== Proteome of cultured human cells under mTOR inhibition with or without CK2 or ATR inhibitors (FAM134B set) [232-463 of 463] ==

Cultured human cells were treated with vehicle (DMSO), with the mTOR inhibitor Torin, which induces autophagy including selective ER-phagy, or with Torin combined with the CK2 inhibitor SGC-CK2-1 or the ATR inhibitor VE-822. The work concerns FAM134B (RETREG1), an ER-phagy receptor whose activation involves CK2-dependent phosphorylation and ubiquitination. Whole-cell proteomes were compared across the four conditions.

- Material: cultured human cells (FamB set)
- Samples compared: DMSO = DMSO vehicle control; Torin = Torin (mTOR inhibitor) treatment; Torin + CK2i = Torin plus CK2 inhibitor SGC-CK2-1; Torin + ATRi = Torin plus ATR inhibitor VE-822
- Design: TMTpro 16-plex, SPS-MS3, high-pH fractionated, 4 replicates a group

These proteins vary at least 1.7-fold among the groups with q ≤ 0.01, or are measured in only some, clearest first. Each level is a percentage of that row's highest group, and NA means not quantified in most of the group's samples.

gene	accession	protein name	DMSO	Torin	Torin + CK2i	Torin + ATRi
SIAE	Q9HAT2	Sialate O-acetylesterase	54	79	91	100
MKLN1	Q9UL63	Muskelin	100	69	66	57
CTSA	P10619	Lysosomal protective protein	48	53	48	100
ARHGAP19	Q14CB8	Rho GTPase-activating protein 19	100	75	73	45
ANTKMT	Q9BQD7	Adenine nucleotide translocase lysine N-methyltransferase	100	81	73	49
DDR1	Q08345	Epithelial discoidin domain-containing receptor 1	68	73	49	100
SLC38A7	Q9NVC3	Sodium-coupled neutral amino acid transporter 7	51	63	63	100
ARHGAP23	Q9P227	Rho GTPase-activating protein 23	100	66	52	93
NEU1	Q99519	Sialidase-1	68	61	50	100
ERO1B	Q86YB8	ERO1-like protein beta	51	53	51	100
SLC6A8	P48029	Sodium- and chloride-dependent creatine transporter 1	64	54	46	100
SH3PXD2A	Q5TCZ1	SH3 and PX domain-containing protein 2A	57	65	100	84
NAGLU	P54802	Alpha-N-acetylglucosaminidase	55	71	62	100
RAB29	O14966	Ras-related protein Rab-7L1	68	59	56	100
ZNF593	O00488	Zinc finger protein 593	100	68	53	52
DNAJB5	O75953	DnaJ homolog subfamily B member 5	100	75	57	61
MAGEA1	P43355	Melanoma-associated antigen 1	100	84	83	57
TMEM185B	Q9H7F4	Transmembrane protein 185B	52	57	52	100
BUB1B	O60566	Mitotic checkpoint serine/threonine-protein kinase BUB1 beta	100	77	65	56
LAMB2	P55268	Laminin subunit beta-2	78	70	51	100
TMEM192	Q8IY95	Transmembrane protein 192	60	62	56	100
PDCD2	Q16342	Programmed cell death protein 2	100	83	75	55
FIGNL1	Q6PIW4	Fidgetin-like protein 1	100	76	80	51
BMP5	P22003	Bone morphogenetic protein 5	100	72	37	58
ETNK1	Q9HBU6	Ethanolamine kinase 1	100	62	54	56
ABRACL	Q9P1F3	Costars family protein ABRACL	46	30	68	100
TGFB1I1	O43294	Transforming growth factor beta-1-induced transcript 1 protein	46	80	100	97
BRI3	O95415	Membrane protein BRI3	43	53	44	100
MAFK	O60675	Transcription factor MafK	43	59	96	100
COL6A3	P12111	Collagen alpha-3(VI) chain	47	100	100	64
TOLLIP	Q9H0E2	Toll-interacting protein	56	65	65	100
OLR1	P78380	Oxidized low-density lipoprotein receptor 1	69	59	34	100
ANKRD1	Q15327	Ankyrin repeat domain-containing protein 1	54	67	96	100
WDR81	Q562E7	WD repeat-containing protein 81	57	69	70	100
TSPAN4	O14817	Tetraspanin-4	51	67	62	100
LSS	P48449	Lanosterol synthase	85	59	56	100
MOSPD2	Q8NHP6	Motile sperm domain-containing protein 2	74	68	53	100
AADAT	Q8N5Z0	Kynurenine/alpha-aminoadipate aminotransferase, mitochondrial	51	68	100	87
IRF9	Q00978	Interferon regulatory factor 9	48	76	69	100
ECHDC3	Q96DC8	Enoyl-CoA hydratase domain-containing protein 3, mitochondrial	54	100	89	88
CTSL	P07711	Procathepsin L	53	59	49	100
REEP4	Q9H6H4	Receptor expression-enhancing protein 4	100	67	58	82
RHPN2	Q8IUC4	Rhophilin-2	100	68	71	55
KIF20B	Q96Q89	Kinesin-like protein KIF20B	100	68	62	55
NIPSNAP3B	Q9BS92	Protein NipSnap homolog 3B	43	70	100	72
NUCKS1	Q9H1E3	Nuclear ubiquitous casein and cyclin-dependent kinase substrate 1	42	53	100	43
DUSP9	Q99956	Dual specificity protein phosphatase 9	100	89	100	52
MICA	Q29983	MHC class I polypeptide-related sequence A	100	61	55	48
JDP2	Q8WYK2	Jun dimerization protein 2	81	66	100	46
MCRIP2	Q9BUT9	MAPK regulated corepressor interacting protein 2	100	52	38	39
ORC6	Q9Y5N6	Origin recognition complex subunit 6	100	82	78	53
TENT4A	Q5XG87	Terminal nucleotidyltransferase 4A	56	43	100	86
COQ4	Q9Y3A0	Ubiquinone biosynthesis protein COQ4 homolog, mitochondrial	52	100	88	83
TTYH3	Q9C0H2	Protein tweety homolog 3	55	64	58	100
TOM1	O60784	Target of Myb1 membrane trafficking protein	52	62	62	100
AMDHD2	Q9Y303	N-acetylglucosamine-6-phosphate deacetylase	52	65	63	100
PCDHGC3	Q9UN70	Protocadherin gamma-C3	50	50	46	100
MELK	Q14680	Maternal embryonic leucine zipper kinase	100	91	74	50
SLC17A5	Q9NRA2	Sialin	38	40	37	100
COQ8A	Q8NI60	Atypical kinase COQ8A, mitochondrial	40	74	100	82
PHTF2	Q8N3S3	Protein PHTF2	100	66	54	83
TNIP1	Q15025	TNFAIP3-interacting protein 1	56	65	68	100
LDLR	P01130	Low-density lipoprotein receptor	94	65	50	100
SLC27A6	Q9Y2P4	Long-chain fatty acid transport protein 6	59	57	91	100
COL4A2	P08572	Collagen alpha-2(IV) chain	56	78	100	64
LRRC45	Q96CN5	Leucine-rich repeat-containing protein 45	94	89	100	56
LMCD1	Q9NZU5	LIM and cysteine-rich domains protein 1	59	72	100	51
LYSMD3	Q7Z3D4	LysM and putative peptidoglycan-binding domain-containing protein 3	48	45	79	100
MANBA	O00462	Beta-mannosidase	57	63	62	100
WBP1L	Q9NX94	WW domain binding protein 1-like	48	65	59	100
TTC3	P53804	E3 ubiquitin-protein ligase TTC3	44	96	69	100
CDCA7	Q9BWT1	Cell division cycle-associated protein 7	100	89	95	46
TSPAN6	O43657	Tetraspanin-6	50	66	63	100
KLHL36	Q8N4N3	Kelch-like protein 36	55	90	100	74
MAFF	Q9ULX9	Transcription factor MafF	37	64	56	100
VASN	Q6EMK4	Vasorin	80	93	49	100
KDM5B	Q9UGL1	Lysine-specific demethylase 5B	80	85	57	100
ARL13B	Q3SXY8	ADP-ribosylation factor-like protein 13B	100	86	47	86
TPBG	Q13641	Trophoblast glycoprotein	66	63	56	100
CSF2RA	P15509	Granulocyte-macrophage colony-stimulating factor receptor subunit alpha	66	62	53	100
GTSE1	Q9NYZ3	G2 and S phase-expressed protein 1	100	70	51	54
ATL2	Q8NHH9	Atlastin-2	100	55	61	78
WDR76	Q9H967	WD repeat-containing protein 76	100	78	92	53
LZTS1	Q9Y250	Leucine zipper putative tumor suppressor 1	100	83	94	52
CD70	P32970	CD70 antigen	46	48	35	100
LMBRD1	Q9NUN5	Lysosomal cobalamin transport escort protein LMBD1	48	58	54	100
CLSPN	Q9HAW4	Claspin	100	63	86	51
MCOLN1	Q9GZU1	Mucolipin-1	64	54	73	100
IFIT3	O14879	Interferon-induced protein with tetratricopeptide repeats 3	55	68	55	100
ARHGAP28	Q9P2N2	Rho GTPase-activating protein 28	100	99	57	52
GMNN	O75496	Geminin	100	85	86	50
SH3RF2	Q8TEC5	E3 ubiquitin-protein ligase SH3RF2	100	72	53	59
SPIN4	Q56A73	Spindlin-4	60	67	100	55
TNRC6A	Q8NDV7	Trinucleotide repeat-containing gene 6A protein	100	71	68	50
MRFAP1	Q9Y605	MORF4 family-associated protein 1	100	84	77	55
DGUOK	Q16854	Deoxyguanosine kinase, mitochondrial	52	71	96	100
APH1A	Q96BI3	Gamma-secretase subunit APH-1A	48	65	91	100
ZWINT	O95229	Outer kinetochore KNL1 complex subunit ZWINT	100	81	88	57
ANO10	Q9NW15	Anoctamin-10	100	57	65	87
KCT2	Q8NC54	Keratinocyte-associated transmembrane protein 2	73	71	53	100
PIK3R3	Q92569	Phosphatidylinositol 3-kinase regulatory subunit gamma	36	74	76	100
SORT1	Q99523	Sortilin	97	74	54	100
CBX6	O95503	Chromobox protein homolog 6	57	84	100	95
REEP3	Q6NUK4	Receptor expression-enhancing protein 3	100	66	56	86
UBE2T	Q9NPD8	Ubiquitin-conjugating enzyme E2 T	100	77	83	50
TMX2	Q9Y320	Thioredoxin-related transmembrane protein 2	100	57	50	85
RPL10L	Q96L21	Ribosomal protein uL16-like	53	89	69	100
AP5Z1	O43299	AP-5 complex subunit zeta-1	57	73	60	100
KDSR	Q06136	3-ketodihydrosphingosine reductase	53	54	75	100
CASTOR2	A6NHX0	Cytosolic arginine sensor for mTORC1 subunit 2	100	74	55	55
RUNX2	Q13950	Runt-related transcription factor 2	55	100	94	90
NEMP1	O14524	Nuclear envelope integral membrane protein 1	55	62	62	100
HSD17B7	P56937	3-keto-steroid reductase/17-beta-hydroxysteroid dehydrogenase 7	83	61	57	100
MDK	P21741	Midkine	59	77	53	100
ALOX5	P09917	Polyunsaturated fatty acid 5-lipoxygenase	53	72	100	62
IL17RA	Q96F46	Interleukin-17 receptor A	93	76	57	100
PLEKHM1	Q9Y4G2	Pleckstrin homology domain-containing family M member 1	60	51	66	100
FBXL20	Q96IG2	F-box/LRR-repeat protein 20	49	71	71	100
HLA-E	P13747	HLA class I histocompatibility antigen, alpha chain E	84	60	46	100
ABTB1	Q969K4	Ankyrin repeat and BTB/POZ domain-containing protein 1	53	79	100	80
RBIS	Q8N0T1	Ribosomal biogenesis factor	100	62	58	52
PLPP3	O14495	Phospholipid phosphatase 3	59	79	55	100
UCK2	Q9BZX2	Uridine-cytidine kinase 2	100	76	70	54
NUDT4	Q9NZJ9	Diphosphoinositol polyphosphate phosphohydrolase 2	55	63	55	100
CRACD	Q6ZU35	Capping protein-inhibiting regulator of actin dynamics	53	66	68	100
FBXO31	Q5XUX0	F-box only protein 31	100	78	56	59
GRAMD1A	Q96CP6	Protein Aster-A	100	57	54	65
TNFRSF12A	Q9NP84	Tumor necrosis factor receptor superfamily member 12A	91	62	56	100
CTDSP2	O14595	Carboxy-terminal domain RNA polymerase II polypeptide A small phosphatase 2	52	66	75	100
CCN1	O00622	CCN family member 1	52	72	58	100
ID1	P41134	DNA-binding protein inhibitor ID-1	100	84	77	54
FMNL2	Q96PY5	Formin-like protein 2	50	100	49	62
RAD54B	Q9Y620	DNA repair and recombination protein RAD54B	100	73	80	56
UGT8	Q16880	2-hydroxyacylsphingosine 1-beta-galactosyltransferase	100	66	71	56
IRF2BP2	Q7Z5L9	Interferon regulatory factor 2-binding protein 2	57	82	77	100
BTG3	Q14201	Protein BTG3	100	63	53	57
TSNAXIP1	Q2TAA8	Translin-associated factor X-interacting protein 1	100	76	77	56
NOS1	P29475	Nitric oxide synthase 1	50	60	100	55
PCBP4	P57723	Poly(rC)-binding protein 4	100	70	67	54
CERS6	Q6ZMG9	Ceramide synthase 6	73	51	86	100
ARHGEF28	Q8N1W1	Rho guanine nucleotide exchange factor 28	56	65	75	100
ZNF566	Q969W8	Zinc finger protein 566	86	100	41	60
HMGXB4	Q9UGU5	HMG domain-containing protein 4	55	72	100	67
FANCM	Q8IYD8	Fanconi anemia group M protein	100	74	69	57
DIXDC1	Q155Q3	Dixin	100	89	81	52
DNAJB12	Q9NXW2	DnaJ homolog subfamily B member 12	100	69	55	72
CLCN7	P51798	H(+)/Cl(-) exchange transporter 7	52	58	51	100
FGF1	P05230	Fibroblast growth factor 1	78	75	100	50
ZFP90	Q8TF47	Zinc finger protein 90 homolog	54	64	56	100
RAB3IL1	Q8TBN0	Guanine nucleotide exchange factor for Rab-3A	71	61	54	100
ADGRL2	O95490	Adhesion G protein-coupled receptor L2	56	79	78	100
SKP2	Q13309	S-phase kinase-associated protein 2	100	67	77	45
RAB9A	P51151	Ras-related protein Rab-9A	66	66	56	100
SLC39A1	Q9NY26	Zinc transporter ZIP1	71	80	54	100
SLC49A4	Q96SL1	Solute carrier family 49 member 4	45	52	45	100
NOPCHAP1	Q8N5I9	NOP protein chaperone 1	100	71	69	50
TRIM16	O95361	Tripartite motif-containing protein 16	100	73	67	57
CSRP3	P50461	Cysteine and glycine-rich protein 3	54	73	90	100
EIF4EBP1	Q13541	Eukaryotic translation initiation factor 4E-binding protein 1	48	100	99	84
GJC1	P36383	Gap junction gamma-1 protein	75	66	49	100
DUSP19	Q8WTR2	Dual specificity protein phosphatase 19	51	100	67	69
TUSC1	Q2TAM9	Tumor suppressor candidate gene 1 protein	57	78	100	64
MMP2	P08253	72 kDa type IV collagenase	51	70	81	100
MLLT11	Q13015	Protein AF1q	100	77	62	55
FAM241B	Q96D05	Protein FAM241B	100	51	63	73
ALAS1	P13196	5-aminolevulinate synthase, non-specific, mitochondrial	100	56	51	61
RAD51AP1	Q96B01	RAD51-associated protein 1	100	88	88	57
TGFBRAP1	Q8WUH2	Transforming growth factor-beta receptor-associated protein 1	54	67	74	100
FBXL2	Q9UKC9	F-box/LRR-repeat protein 2	59	63	57	100
RAB11FIP4	Q86YS3	Rab11 family-interacting protein 4	51	58	70	100
TACC3	Q9Y6A5	Transforming acidic coiled-coil-containing protein 3	100	79	79	57
TSPAN31	Q12999	Tetraspanin-31	57	94	87	100
NAA80	Q93015	N-alpha-acetyltransferase 80	56	68	100	96
RUSC2	Q8N2Y8	AP-4 complex accessory subunit RUSC2	100	85	83	54
PDLIM1	O00151	PDZ and LIM domain protein 1	100	71	61	51
SDC4	P31431	Syndecan-4	93	78	55	100
ELOVL5	Q9NYP7	Very long chain fatty acid elongase 5	100	72	56	80
INAFM2	P0DMQ5	Putative transmembrane protein INAFM2	52	47	54	100
TPRA1	Q86W33	Transmembrane protein adipocyte-associated 1	58	55	57	100
GJA1	P17302	Gap junction alpha-1 protein	72	64	56	100
HPS1	Q92902	BLOC-3 complex member HPS1	55	79	80	100
EID2	Q8N6I1	EP300-interacting inhibitor of differentiation 2	100	76	69	58
OSMR	Q99650	Oncostatin-M-specific receptor subunit beta	62	61	56	100
SERPING1	P05155	Plasma protease C1 inhibitor	50	67	78	100
BHLHE41	Q9C0J9	Class E basic helix-loop-helix protein 41	52	100	69	71
LIMD2	Q9BT23	LIM domain-containing protein 2	55	100	98	87
GAP43	P17677	Neuromodulin	75	81	100	57
CDC25B	P30305	M-phase inducer phosphatase 2	100	67	64	56
ZNF362	Q5T0B9	Zinc finger protein 362	46	100	87	92
PTOV1	Q86YD1	Prostate tumor-overexpressed gene 1 protein	100	70	61	57
SELENOH	Q8IZQ5	Selenoprotein H	57	86	100	74
SLC38A1	Q9H2H9	Sodium-coupled neutral amino acid symporter 1	64	57	67	100
TRIML2	Q8N7C3	Probable E3 ubiquitin-protein ligase TRIML2	57	72	77	100
STMN3	Q9NZ72	Stathmin-3	100	100	73	57
APEX2	Q9UBZ4	DNA-(apurinic or apyrimidinic site) endonuclease 2	70	64	100	53
TCF12	Q99081	Transcription factor 12	100	83	86	54
XAGE1A	Q9HD64	X antigen family member 1	100	64	64	53
ECD	O95905	Protein ecdysoneless homolog	100	62	53	51
HAGHL	Q6PII5	Hydroxyacylglutathione hydrolase-like protein	49	65	100	72
CYP4F22	Q6NT55	Ultra-long-chain fatty acid omega-hydroxylase	63	55	88	100
HABP2	Q14520	Factor VII-activating protease	51	92	91	100
PHF19	Q5T6S3	PHD finger protein 19	70	66	100	58
SMIM15	Q7Z3B0	Small integral membrane protein 15	49	52	69	100
PMAIP1	Q13794	Phorbol-12-myristate-13-acetate-induced protein 1	89	69	56	100
FRRS1	Q6ZNA5	Ferric-chelate reductase 1	69	60	55	100
PNKD	Q8N490	Probable thioesterase PNKD	76	58	54	100
SLBP	Q14493	Histone RNA hairpin-binding protein	100	92	100	54
LAMP2	P13473	Lysosome-associated membrane glycoprotein 2	56	70	63	100
INAVA	Q3KP66	Innate immunity activator protein	58	65	70	100
CUEDC2	Q9H467	CUE domain-containing protein 2	79	94	100	55
SIX5	Q8N196	Homeobox protein SIX5	54	100	96	96
ARGLU1	Q9NWB6	Arginine and glutamate-rich protein 1	55	78	78	100
ZNG1C	Q5JTY5	Zinc-regulated GTPase metalloprotein activator 1C	98	100	89	51
KLF13	Q9Y2Y9	Krueppel-like factor 13	60	55	100	68
CCDC175	P0C221	Coiled-coil domain-containing protein 175	56	100	78	89
TSPAN5	P62079	Tetraspanin-5	54	69	81	100
CCND1	P24385	G1/S-specific cyclin-D1	94	85	57	100
SPANXC	Q9NY87	Sperm protein associated with the nucleus on the X chromosome C	100	77	62	52
PLAT	P00750	Tissue-type plasminogen activator	67	54	64	100
RNF185	Q96GF1	E3 ubiquitin-protein ligase RNF185	75	56	55	100
UBE2C	O00762	Ubiquitin-conjugating enzyme E2 C	100	73	66	56
ETFBKMT	Q8IXQ9	Electron transfer flavoprotein beta subunit lysine methyltransferase	57	85	78	100
FOXO3	O43524	Forkhead box protein O3	57	79	100	94
KIAA1191	Q96A73	Putative monooxygenase p33MONOX	56	67	100	89
CHST4	Q8NCG5	Carbohydrate sulfotransferase 4	100	71	74	56
M6PR	P20645	Cation-dependent mannose-6-phosphate receptor	57	66	61	100
ACBD7	Q8N6N7	Acyl-CoA-binding domain-containing protein 7	54	82	100	74
MKRN2	Q9H000	E3 ubiquitin-protein ligase makorin-2	100	79	55	63
PRR36	Q9H6K5	Proline-rich protein 36	57	81	89	100
RETREG2	Q8NC44	Reticulophagy regulator 2	92	56	93	100
BTRC	Q9Y297	F-box/WD repeat-containing protein 1A	100	81	69	57
SLC35C1	Q96A29	GDP-fucose transporter 1	63	57	60	100